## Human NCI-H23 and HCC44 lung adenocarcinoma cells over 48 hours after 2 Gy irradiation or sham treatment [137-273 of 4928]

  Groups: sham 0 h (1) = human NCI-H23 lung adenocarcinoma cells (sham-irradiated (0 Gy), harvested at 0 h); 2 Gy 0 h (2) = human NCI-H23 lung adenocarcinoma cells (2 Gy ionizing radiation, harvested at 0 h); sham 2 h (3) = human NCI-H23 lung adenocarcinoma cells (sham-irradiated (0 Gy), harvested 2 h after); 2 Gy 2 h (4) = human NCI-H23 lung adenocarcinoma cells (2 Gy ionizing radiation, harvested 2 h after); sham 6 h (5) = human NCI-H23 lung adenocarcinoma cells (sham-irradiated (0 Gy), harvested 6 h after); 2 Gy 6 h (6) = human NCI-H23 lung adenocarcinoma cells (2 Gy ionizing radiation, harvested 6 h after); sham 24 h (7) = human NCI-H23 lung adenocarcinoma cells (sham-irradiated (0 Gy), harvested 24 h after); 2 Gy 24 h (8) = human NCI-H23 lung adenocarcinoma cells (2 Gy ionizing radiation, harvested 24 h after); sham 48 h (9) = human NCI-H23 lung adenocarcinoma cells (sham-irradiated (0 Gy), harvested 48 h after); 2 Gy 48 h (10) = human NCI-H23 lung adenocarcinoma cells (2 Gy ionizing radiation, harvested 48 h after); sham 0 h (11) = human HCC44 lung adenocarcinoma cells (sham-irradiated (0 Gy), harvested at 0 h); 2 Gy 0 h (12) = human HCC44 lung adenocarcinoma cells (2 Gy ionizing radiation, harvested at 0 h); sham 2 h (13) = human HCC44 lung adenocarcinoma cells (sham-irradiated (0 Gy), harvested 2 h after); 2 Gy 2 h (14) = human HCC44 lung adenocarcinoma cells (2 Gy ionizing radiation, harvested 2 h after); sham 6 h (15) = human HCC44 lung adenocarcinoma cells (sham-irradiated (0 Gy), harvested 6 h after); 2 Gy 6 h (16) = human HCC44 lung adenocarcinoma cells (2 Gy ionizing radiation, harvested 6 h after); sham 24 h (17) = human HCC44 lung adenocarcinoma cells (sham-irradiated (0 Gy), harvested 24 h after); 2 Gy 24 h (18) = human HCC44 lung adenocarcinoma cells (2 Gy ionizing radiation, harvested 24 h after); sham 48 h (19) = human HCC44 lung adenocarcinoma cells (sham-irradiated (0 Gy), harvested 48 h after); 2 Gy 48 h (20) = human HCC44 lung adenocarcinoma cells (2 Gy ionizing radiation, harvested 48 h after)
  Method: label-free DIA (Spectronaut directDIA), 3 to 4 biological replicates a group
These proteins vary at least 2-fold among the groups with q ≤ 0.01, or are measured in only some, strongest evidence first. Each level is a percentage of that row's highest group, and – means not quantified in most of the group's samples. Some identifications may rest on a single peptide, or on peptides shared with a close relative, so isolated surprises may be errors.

gene,protein id,protein name,sham 0 h (1),2 Gy 0 h (2),sham 2 h (3),2 Gy 2 h (4),sham 6 h (5),2 Gy 6 h (6),sham 24 h (7),2 Gy 24 h (8),sham 48 h (9),2 Gy 48 h (10),sham 0 h (11),2 Gy 0 h (12),sham 2 h (13),2 Gy 2 h (14),sham 6 h (15),2 Gy 6 h (16),sham 24 h (17),2 Gy 24 h (18),sham 48 h (19),2 Gy 48 h (20)
KCNMA1,Q12791,Calcium-activated potassium channel subunit alpha-1,92,100,79,98,98,82,68,92,90,86,7,5,8,10,5,12,17,6,6,6
SEMA4C,Q9C0C4,Semaphorin-4C,100,98,78,80,86,85,80,85,86,85,13,15,13,13,13,11,10,11,11,11
CTSC,P53634,Dipeptidyl peptidase 1,14,16,11,13,13,11,8,11,12,11,92,100,73,71,91,85,87,99,96,99
NME4,O00746,"Nucleoside diphosphate kinase, mitochondrial",19,15,16,17,17,12,12,11,11,9,59,62,61,55,61,63,74,73,87,100
MBOAT2,Q6ZWT7,Membrane-bound glycerophospholipid O-acyltransferase 2,13,15,10,13,12,11,11,12,14,9,100,94,92,88,83,94,72,80,67,77
PDCD4,Q53EL6,Programmed cell death protein 4,6,11,11,15,10,17,25,23,84,55,21,13,23,19,23,21,91,52,100,77
DCBLD2,Q96PD2,"Discoidin, CUB and LCCL domain-containing protein 2",12,14,10,12,14,11,11,13,12,13,75,79,63,73,82,76,82,86,100,97
FDXR,P22570,"NADPH:adrenodoxin oxidoreductase, mitochondrial",97,99,68,77,92,81,78,85,100,89,13,12,10,13,10,11,10,13,13,16
COL12A1,Q99715,Collagen alpha-1(XII) chain,19,18,17,18,19,16,14,12,9,13,89,84,77,80,92,90,78,100,93,87
SDHA,P31040,"Succinate dehydrogenase [ubiquinone] flavoprotein subunit, mitochondrial",13,11,9,10,10,10,9,10,12,10,92,100,86,88,83,86,79,87,85,94
TSTD1,Q8NFU3,Thiosulfate:glutathione sulfurtransferase,81,77,87,69,70,69,85,76,100,91,6,6,5,7,7,6,9,7,13,6
ABCA2,Q9BZC7,ATP-binding cassette sub-family A member 2,74,38,100,52,34,61,54,52,52,58,25,<1,44,–,31,34,30,24,36,52
GALNT1,Q10472,Polypeptide N-acetylgalactosaminyltransferase 1,14,13,9,13,12,12,11,11,8,10,100,100,83,86,84,93,77,84,72,87
CD59,P13987,CD59 glycoprotein,11,12,11,9,8,9,10,9,13,12,83,98,65,76,94,91,83,87,100,79
THBS1,P07996,Thrombospondin-1,25,25,22,25,28,23,18,17,11,13,72,71,70,76,88,82,79,94,94,100
NAMPT,P43490,Nicotinamide phosphoribosyltransferase,10,10,12,14,11,13,13,15,19,16,84,78,96,63,84,86,88,71,78,100
CDC42EP4,Q9H3Q1,Cdc42 effector protein 4,11,10,9,9,9,10,10,9,8,11,47,57,36,42,42,41,63,62,100,67
PPIF,P30405,"Peptidyl-prolyl cis-trans isomerase F, mitochondrial",22,20,16,17,19,15,13,12,11,12,92,100,78,89,91,85,70,84,74,74
SLC4A8,Q2Y0W8,Electroneutral sodium bicarbonate exchanger 1,3,4,3,3,4,3,4,5,8,6,–,–,–,–,–,100,–,21,–,58
OSBPL3,Q9H4L5,Oxysterol-binding protein-related protein 3,12,12,10,13,9,9,11,10,12,11,99,99,100,93,80,73,79,88,75,93
TMEM205,Q6UW68,Transmembrane protein 205,91,100,82,73,89,85,78,73,90,86,8,7,8,9,8,9,8,9,10,9
H1-0,P07305,Histone H1.0,100,41,38,30,56,34,42,37,50,36,6,6,5,5,5,5,6,6,5,6
RHOBTB3,O94955,Rho-related BTB domain-containing protein 3,6,6,3,12,7,7,3,5,3,–,90,94,75,79,70,80,85,91,79,100
PECR,Q9BY49,Peroxisomal trans-2-enoyl-CoA reductase,79,79,64,61,69,71,68,74,100,84,8,10,9,8,11,8,11,12,17,20
CYP1B1,Q16678,Cytochrome P450 1B1,38,33,29,34,39,32,33,24,14,10,66,73,63,66,64,69,89,100,63,74
LPCAT1,Q8NF37,Lysophosphatidylcholine acyltransferase 1,16,15,13,15,15,14,12,13,13,11,97,100,83,86,82,87,79,84,82,97
CD44,P16070,CD44 antigen,15,20,15,16,15,14,13,11,10,13,87,100,69,81,89,84,75,70,74,61
SLFN5,Q08AF3,Schlafen family member 5,11,11,10,13,12,11,11,12,15,15,100,89,98,82,89,95,67,82,63,80
EDIL3,O43854,EGF-like repeat and discoidin I-like domain-containing protein 3,8,9,7,8,8,8,10,10,13,10,61,78,48,45,58,52,60,79,88,100
STOM,P27105,Stomatin,86,85,84,72,100,82,67,64,55,70,–,4,10,5,3,2,3,3,–,3
LRP1,Q07954,Prolow-density lipoprotein receptor-related protein 1,33,39,30,27,31,36,53,57,100,91,10,14,6,9,6,9,7,8,11,10
GTPBP6,O43824,Putative GTP-binding protein 6,19,20,15,23,18,13,14,14,10,8,95,98,95,82,87,91,84,97,83,100
SPARC,P09486,SPARC,2,2,4,25,–,2,–,14,–,–,100,71,76,82,86,86,63,73,78,62
PTPN6,P29350,Tyrosine-protein phosphatase non-receptor type 6,39,41,40,46,42,49,60,69,100,96,14,8,13,11,11,10,14,14,14,16
MISP,Q8IVT2,Mitotic interactor and substrate of PLK1,5,6,26,–,1,–,3,–,–,–,100,90,52,68,78,79,38,78,35,34
CD99L2,Q8TCZ2,CD99 antigen-like protein 2,9,12,10,11,10,11,10,10,12,12,38,43,37,42,47,45,57,61,100,71
PREPL,Q4J6C6,Prolyl endopeptidase-like,77,75,80,82,80,84,92,100,88,87,14,12,14,15,13,13,17,12,15,15
CLIP2,Q9UDT6,CAP-Gly domain-containing linker protein 2,31,38,63,44,41,42,53,58,72,100,6,4,9,11,7,8,10,7,9,5
PALM2AKAP2,Q9Y2D5,PALM2-AKAP2 fusion protein,24,22,27,18,17,19,17,12,11,11,89,89,76,83,97,100,62,70,74,60
FADS1,O60427,Acyl-CoA (8-3)-desaturase,16,14,11,13,14,14,13,11,14,9,63,71,63,62,57,59,71,69,93,100
ACSL5,Q9ULC5,Long-chain-fatty-acid--CoA ligase 5,–,–,7,10,–,–,1,5,–,–,100,97,84,87,85,88,62,70,59,65
AGPAT3,Q9NRZ7,1-acyl-sn-glycerol-3-phosphate acyltransferase gamma,15,15,14,12,14,14,11,13,14,13,77,76,70,75,67,72,66,75,85,100
ISG20,Q96AZ6,Interferon-stimulated gene 20 kDa protein,41,52,44,48,49,43,48,49,59,100,–,–,5,4,4,3,3,4,11,9
PHC1,P78364,Polyhomeotic-like protein 1,97,95,92,82,85,74,100,89,94,75,13,19,10,10,5,9,13,14,9,10
KYAT3,Q6YP21,Kynurenine--oxoglutarate transaminase 3,71,72,59,67,71,65,72,77,100,86,12,12,13,14,11,12,16,15,21,22
TMEM192,Q8IY95,Transmembrane protein 192,16,15,10,10,10,11,13,11,16,13,82,82,62,69,73,73,77,75,100,77
REL,Q04864,Proto-oncogene c-Rel,74,75,88,86,79,95,88,100,92,85,10,11,11,10,10,9,11,9,11,9
UBL3,O95164,Ubiquitin-like protein 3,9,9,5,6,9,8,7,7,7,7,86,92,67,81,80,100,69,89,64,66
IGF2BP2,Q9Y6M1,Insulin-like growth factor 2 mRNA-binding protein 2,14,11,12,13,14,12,12,12,16,14,92,97,100,88,91,93,83,89,75,82
SH3BP4,Q9P0V3,SH3 domain-binding protein 4,16,16,11,16,16,14,12,12,12,11,93,100,80,83,84,87,73,85,64,79
GNE,Q9Y223,Bifunctional UDP-N-acetylglucosamine 2-epimerase/N-acetylmannosamine kinase,39,43,55,58,46,59,66,82,100,86,7,6,11,8,10,10,16,8,10,7
TRIO,O75962,Triple functional domain protein,13,13,17,18,16,16,14,14,15,16,62,56,100,72,79,84,81,82,77,87
CNNM4,Q6P4Q7,Metal transporter CNNM4,76,88,69,69,82,77,78,80,100,96,15,14,14,16,13,16,14,15,15,18
ITGA1,P56199,Integrin alpha-1,10,11,9,12,9,16,11,10,11,12,64,62,50,54,58,58,63,59,100,82
CRABP2,P29373,Cellular retinoic acid-binding protein 2,34,42,49,33,38,47,45,49,70,100,7,5,5,7,6,6,9,6,15,10
PXDN,Q92626,Peroxidasin homolog,18,17,14,18,16,14,14,17,11,14,96,100,87,79,85,85,74,94,76,93
FNBP1,Q96RU3,Formin-binding protein 1,11,14,16,15,11,15,17,14,16,20,48,49,71,57,67,60,94,77,100,74
NAXE,Q8NCW5,NAD(P)H-hydrate epimerase,87,100,91,84,88,87,90,85,87,89,11,11,11,12,13,12,15,13,18,18
IL18,Q14116,Interleukin-18,61,64,100,90,73,96,73,96,91,99,6,6,7,6,9,8,12,7,12,8
TGFBI,Q15582,Transforming growth factor-beta-induced protein ig-h3,7,5,8,3,6,6,6,4,3,5,100,99,51,57,59,64,30,50,21,27
MMP14,P50281,Matrix metalloproteinase-14,2,3,4,7,6,4,4,3,4,–,71,100,70,72,73,57,44,55,37,52
ARID3A,Q99856,AT-rich interactive domain-containing protein 3A,60,59,76,59,65,64,82,69,100,93,10,14,15,16,16,14,13,15,12,11
BCAR3,O75815,Breast cancer anti-estrogen resistance protein 3,13,13,16,19,17,15,16,16,21,19,86,96,100,78,89,96,77,67,70,80
CD74,P04233,HLA class II histocompatibility antigen gamma chain,5,2,–,9,6,2,2,4,5,4,31,17,27,29,30,26,41,37,100,74
ARID1A,O14497,AT-rich interactive domain-containing protein 1A,100,90,86,55,75,75,85,72,67,56,23,23,9,13,18,9,11,17,10,8
TGFB2,P61812,Transforming growth factor beta-2 proprotein,19,18,16,17,16,15,14,13,12,13,60,57,62,67,72,72,75,84,99,100
DCP1B,Q8IZD4,mRNA-decapping enzyme 1B,75,73,87,90,88,93,92,98,85,100,14,18,16,17,12,15,13,9,14,12
P4HA2,O15460,Prolyl 4-hydroxylase subunit alpha-2,17,16,14,15,16,16,16,16,12,11,100,91,91,95,81,96,77,88,78,89
DPYSL3,Q14195,Dihydropyrimidinase-related protein 3,13,12,14,17,15,15,14,16,17,21,94,100,85,79,85,74,90,72,54,45
COL4A2,P08572,Collagen alpha-2(IV) chain,8,8,9,8,8,6,8,4,5,8,92,94,76,82,79,76,79,100,84,74
SEMA4B,Q9NPR2,Semaphorin-4B,62,69,55,54,71,65,68,71,100,78,16,17,14,14,14,15,11,12,15,16
EML4,Q9HC35,Echinoderm microtubule-associated protein-like 4,58,61,77,68,61,72,75,78,93,100,12,11,18,13,13,14,14,12,16,15
PKN3,Q6P5Z2,Serine/threonine-protein kinase N3,–,–,–,–,–,–,–,7,8,8,73,74,78,81,57,73,75,80,74,100
C2CD2,Q9Y426,C2 domain-containing protein 2,13,8,9,17,11,13,10,12,12,12,100,89,87,79,94,89,64,82,68,70
ULBP2,Q9BZM5,UL16-binding protein 2,11,15,9,10,15,12,12,13,16,14,96,100,79,83,91,89,85,91,98,98
AKR1B1,P15121,Aldo-keto reductase family 1 member B1,11,11,13,14,12,14,15,17,18,23,58,59,53,42,60,55,86,61,100,83
ARID3B,Q8IVW6,AT-rich interactive domain-containing protein 3B,90,89,100,81,78,78,100,95,90,90,11,–,12,27,–,15,9,–,11,–
MET,P08581,Hepatocyte growth factor receptor,40,43,36,41,44,38,34,31,14,17,84,84,77,81,92,91,89,98,97,100
PAPSS2,O95340,Bifunctional 3'-phosphoadenosine 5'-phosphosulfate synthase 2,71,69,70,77,87,78,77,92,100,87,16,16,19,18,17,18,16,15,13,16
PCK2,Q16822,"Phosphoenolpyruvate carboxykinase [GTP], mitochondrial",73,78,56,53,72,64,67,72,100,75,12,12,13,15,12,11,13,16,17,24
LYN,P07948,Tyrosine-protein kinase Lyn,14,16,12,17,15,13,11,14,12,11,86,91,72,71,81,83,84,100,79,97
LACTB,P83111,"Serine beta-lactamase-like protein LACTB, mitochondrial",12,12,11,11,12,11,12,11,13,12,63,64,62,64,66,67,75,89,84,100
CDCA3,Q99618,Cell division cycle-associated protein 3,93,87,87,70,82,100,90,98,59,81,15,13,7,16,11,17,10,14,16,13
LIMCH1,Q9UPQ0,LIM and calponin homology domains-containing protein 1,7,8,7,10,8,4,5,8,5,13,57,63,47,53,55,47,51,53,93,100
ECPAS,Q5VYK3,Proteasome adapter and scaffold protein ECM29,13,14,18,18,16,18,16,18,19,20,72,74,100,83,98,100,80,81,74,81
HSDL2,Q6YN16,Hydroxysteroid dehydrogenase-like protein 2,17,16,13,14,15,13,12,13,14,14,89,83,73,77,71,76,72,81,90,100
MAN2A1,Q16706,Alpha-mannosidase 2,17,17,12,15,15,13,12,13,15,13,100,100,80,84,81,83,66,73,63,71
CYBRD1,Q53TN4,Plasma membrane ascorbate-dependent reductase CYBRD1,6,9,7,7,7,7,7,8,12,9,59,63,44,42,48,45,55,55,81,100
ZFTRAF1,P0DTL6,Zinc finger TRAF-type-containing protein 1,42,44,56,58,51,61,65,82,81,100,–,1,17,25,16,23,26,14,16,19
COL6A1,P12109,Collagen alpha-1(VI) chain,8,7,6,8,8,10,8,9,12,14,100,91,78,82,83,81,63,75,72,73
AFAP1L2,Q8N4X5,Actin filament-associated protein 1-like 2,13,12,10,14,13,12,11,12,10,11,77,78,100,86,93,90,97,74,71,56
DUSP23,Q9BVJ7,Dual specificity protein phosphatase 23,71,69,85,90,81,99,97,100,85,84,10,11,13,12,13,13,15,11,13,12
SMOC1,Q9H4F8,SPARC-related modular calcium-binding protein 1,–,–,–,1,–,–,–,–,–,–,43,52,39,49,51,44,57,70,100,90
AGRN,O00468,Agrin,14,14,11,13,14,14,16,18,37,30,67,69,60,62,70,71,74,80,93,100
RNASET2,O00584,Ribonuclease T2,12,14,10,10,11,11,10,9,12,11,55,61,43,46,54,59,59,61,100,66
PPM1B,O75688,Protein phosphatase 1B,52,52,63,61,48,71,70,83,100,99,12,11,11,10,12,12,17,9,13,11
MEF2D,Q14814,Myocyte-specific enhancer factor 2D,100,100,93,79,95,87,86,83,89,77,18,17,16,18,18,17,16,15,17,16
ATF6B,Q99941,Cyclic AMP-dependent transcription factor ATF-6 beta,44,40,37,40,37,30,22,22,11,11,100,96,85,84,69,83,69,76,70,87
FKRP,Q9H9S5,Ribitol 5-phosphate transferase FKRP,26,25,19,27,25,25,20,19,14,13,100,95,87,84,94,98,74,86,74,85
SLC35G2,Q8TBE7,Solute carrier family 35 member G2,–,–,–,–,–,4,–,–,–,–,100,89,79,78,74,89,54,70,53,72
ZNRF1,Q8ND25,E3 ubiquitin-protein ligase ZNRF1,14,–,9,17,15,12,10,15,14,13,74,80,52,61,67,59,85,82,90,100
NNT,Q13423,"NAD(P) transhydrogenase, mitochondrial",6,7,9,14,11,7,5,17,5,15,78,82,76,68,80,79,89,82,95,100
HMOX1,P09601,Heme oxygenase 1,51,52,51,49,48,42,27,24,16,18,98,100,85,84,89,83,45,47,28,27
FKBP4,Q02790,Peptidyl-prolyl cis-trans isomerase FKBP4,61,66,85,77,67,86,83,95,95,100,11,13,12,13,13,13,18,12,15,11
ALDH3B1,P43353,Aldehyde dehydrogenase family 3 member B1,–,–,–,5,–,2,–,–,4,3,28,28,31,33,30,31,63,56,80,100
IFI30,P13284,Gamma-interferon-inducible lysosomal thiol reductase,19,19,14,17,14,13,13,13,13,13,94,88,73,83,92,89,76,89,100,84
TEAD4,Q15561,Transcriptional enhancer factor TEF-3,100,75,62,53,65,51,55,56,60,37,19,8,6,9,6,12,4,10,–,7
SPINT2,O43291,Kunitz-type protease inhibitor 2,14,16,12,11,12,13,16,16,24,24,91,98,78,80,100,96,90,87,93,77
FTL,P02792,Ferritin light chain,4,4,7,9,7,8,8,–,–,33,79,100,83,95,97,93,86,90,95,68
USP5,P45974,Ubiquitin carboxyl-terminal hydrolase 5,54,58,75,71,66,79,84,87,100,91,10,9,10,10,9,11,17,10,12,9
AIP,O00170,AH receptor-interacting protein,55,56,73,65,54,70,77,83,100,94,12,14,14,13,13,12,18,12,15,13
PODXL,O00592,Podocalyxin,12,17,13,12,12,12,14,11,11,11,98,100,88,95,82,83,82,77,97,95
GPT2,Q8TD30,Alanine aminotransferase 2,20,19,15,17,19,17,16,17,15,12,78,83,79,79,76,72,75,86,86,100
PTMS,P20962,Parathymosin,41,49,81,42,48,84,88,79,93,100,6,6,6,4,5,4,11,3,9,4
CDK17,Q00537,Cyclin-dependent kinase 17,70,66,65,79,75,73,74,80,100,98,31,24,17,22,22,18,15,19,14,14
ARHGAP4,P98171,Rho GTPase-activating protein 4,73,81,68,66,79,73,83,84,100,98,–,22,14,17,12,11,8,12,11,12
SDC4,P31431,Syndecan-4,65,86,91,67,100,86,71,57,41,37,15,14,15,19,22,22,12,14,15,10
TSPYL1,Q9H0U9,Testis-specific Y-encoded-like protein 1,25,21,26,26,23,24,24,25,17,16,72,84,75,64,84,72,93,85,100,95
ARHGEF3,Q9NR81,Rho guanine nucleotide exchange factor 3,–,–,–,–,–,–,–,–,–,–,95,<1,100,83,–,85,–,–,–,94
IGSF3,O75054,Immunoglobulin superfamily member 3,75,87,67,68,87,71,85,86,100,89,13,15,11,13,11,11,10,9,13,12
IREB2,P48200,Iron-responsive element-binding protein 2,22,20,19,21,21,21,22,19,11,15,79,80,100,85,94,97,89,76,64,66
DNAJB2,P25686,DnaJ homolog subfamily B member 2,93,97,100,93,97,90,73,76,69,76,16,6,20,22,20,23,14,16,15,9
CDC42EP3,Q9UKI2,Cdc42 effector protein 3,4,–,–,17,–,–,–,21,4,–,69,76,66,64,80,67,100,69,90,75
NIPSNAP3A,Q9UFN0,Protein NipSnap homolog 3A,9,7,8,9,7,10,10,9,12,16,61,66,32,37,62,47,51,100,70,66
HSPB1,P04792,Heat shock protein beta-1,65,67,86,80,69,86,85,82,93,100,10,12,10,10,12,11,15,9,15,12
NIT1,Q86X76,Deaminated glutathione amidase,60,54,69,55,44,66,72,71,100,97,12,9,10,9,10,9,13,10,9,13
PGD,P52209,"6-phosphogluconate dehydrogenase, decarboxylating",15,16,17,18,17,19,18,22,24,22,97,92,89,71,85,88,100,80,88,92
NRP2,O60462,Neuropilin-2,21,19,22,28,–,–,12,4,–,–,61,65,50,57,73,68,84,99,99,100
TMEM132A,Q24JP5,Transmembrane protein 132A,20,26,21,21,25,23,18,15,17,11,100,98,80,79,99,98,73,75,92,87
QSOX1,O00391,Sulfhydryl oxidase 1,17,15,14,14,14,13,13,12,14,13,100,94,88,90,96,90,67,87,67,64
SNX18,Q96RF0,Sorting nexin-18,11,15,17,19,14,16,17,19,17,20,57,63,74,67,63,69,71,82,87,100
MICB,Q29980,MHC class I polypeptide-related sequence B,75,100,74,70,84,86,80,77,63,71,8,7,6,12,8,8,8,6,11,12
BID,P55957,BH3-interacting domain death agonist,9,11,12,12,11,12,12,13,15,16,51,41,51,41,53,55,87,61,100,68
PRPS1,P60891,Ribose-phosphate pyrophosphokinase 1,12,14,19,28,16,22,20,24,26,23,80,100,100,65,80,91,94,62,76,67
PDCD6,O75340,Programmed cell death protein 6,13,13,14,12,10,12,11,12,11,14,100,72,86,85,96,80,76,69,64,61
BACE2,Q9Y5Z0,Beta-secretase 2,19,23,18,19,22,16,19,18,14,10,76,72,77,84,72,88,78,75,100,94
ACP6,Q9NPH0,Lysophosphatidic acid phosphatase type 6,16,18,13,21,17,12,10,13,18,14,78,100,96,74,74,66,72,47,42,40